## Proteome of wild-type and oxaborole-resistant Klebsiella pneumoniae in stationary phase

Wild-type Klebsiella pneumoniae (type strain DSM 30104) and three independently selected mutants resistant to an oxaborole were grown in LB broth to early stationary phase, and their whole-cell proteomes were compared. Oxaboroles are boron-containing antibacterials that inhibit leucyl-tRNA synthetase (LeuRS). They trap tRNA-Leu in the enzyme's editing site, so resistance often involves changes in or around this enzyme.

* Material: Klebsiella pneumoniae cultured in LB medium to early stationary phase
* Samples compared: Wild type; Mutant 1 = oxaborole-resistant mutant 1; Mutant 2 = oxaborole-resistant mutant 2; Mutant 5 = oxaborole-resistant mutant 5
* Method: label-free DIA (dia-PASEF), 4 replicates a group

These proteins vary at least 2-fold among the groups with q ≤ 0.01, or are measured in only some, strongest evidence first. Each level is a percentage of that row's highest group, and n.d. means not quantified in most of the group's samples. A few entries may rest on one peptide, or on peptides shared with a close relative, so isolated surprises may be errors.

{"Gene": "KPHS_08610", "Protein name": "Carbonic anhydrase", "Wild type": 100, "Mutant 1": 6, "Mutant 2": 5, "Mutant 5": 78}
{"Gene": "leuS", "Protein name": "Leucine--tRNA ligase", "Wild type": 20, "Mutant 1": 20, "Mutant 2": 54, "Mutant 5": 100}
{"Gene": "lptE", "Protein name": "LPS-assembly lipoprotein LptE", "Wild type": 22, "Mutant 1": 34, "Mutant 2": 54, "Mutant 5": 100}
{"Gene": "KPHS_45720", "Protein name": "Esterase YqiA", "Wild type": 100, "Mutant 1": 24, "Mutant 2": 20, "Mutant 5": "n.d."}
{"Gene": "KPHS_21120", "Protein name": "ABC transporter substrate-binding protein", "Wild type": 100, "Mutant 1": 76, "Mutant 2": 54, "Mutant 5": 18}
{"Gene": "sfsA", "Protein name": "Sugar fermentation stimulation protein homolog", "Wild type": 100, "Mutant 1": 74, "Mutant 2": 49, "Mutant 5": 27}
{"Gene": "KPHS_08620", "Protein name": "ATP-binding component of a transport system", "Wild type": 53, "Mutant 1": 100, "Mutant 2": 97, "Mutant 5": 48}
{"Gene": "KPHS_03470", "Protein name": "DNA-binding transcriptional regulator MelR", "Wild type": 39, "Mutant 1": 80, "Mutant 2": 100, "Mutant 5": 86}
{"Gene": "dcyD", "Protein name": "D-cysteine desulfhydrase", "Wild type": 100, "Mutant 1": 93, "Mutant 2": 74, "Mutant 5": 39}
{"Gene": "murQ", "Protein name": "N-acetylmuramic acid 6-phosphate etherase", "Wild type": 100, "Mutant 1": 54, "Mutant 2": 38, "Mutant 5": 29}
{"Gene": "KPHS_04110", "Protein name": "tRNA threonylcarbamoyladenosine biosynthesis protein TsaE", "Wild type": 38, "Mutant 1": 62, "Mutant 2": 89, "Mutant 5": 100}
{"Gene": "KPHS_17580", "Protein name": "Oxygen-insensitive NADPH nitroreductase", "Wild type": 37, "Mutant 1": 97, "Mutant 2": 100, "Mutant 5": 74}
{"Gene": "KPHS_50220", "Protein name": "Glutathione S-transferase", "Wild type": 40, "Mutant 1": 97, "Mutant 2": 85, "Mutant 5": 100}
{"Gene": "metAS", "Protein name": "Homoserine O-succinyltransferase", "Wild type": 40, "Mutant 1": 85, "Mutant 2": 79, "Mutant 5": 100}
{"Gene": "KPHS_50930", "Protein name": "Mannosyl-glycoprotein endo-beta-N-acetylglucosamidase", "Wild type": 44, "Mutant 1": 81, "Mutant 2": 100, "Mutant 5": 96}
{"Gene": "KPHS_08350", "Protein name": "Aromatic amino acid transport protein AroP", "Wild type": 45, "Mutant 1": 100, "Mutant 2": 96, "Mutant 5": 83}
{"Gene": "KPHS_41130", "Protein name": "DNA-binding transcriptional repressor SrlR", "Wild type": 100, "Mutant 1": 82, "Mutant 2": 49, "Mutant 5": 52}

Few proteins pass the strict test for a difference between the strains. Leucine–tRNA ligase (LeuS), the oxaborole target, is highest in mutant 5 and also raised in mutant 2, which fits target overproduction as one route to resistance. A carbonic anhydrase falls sharply in mutants 1 and 2 but not in mutant 5; each mutant is a separate clone, so strain-specific changes are expected.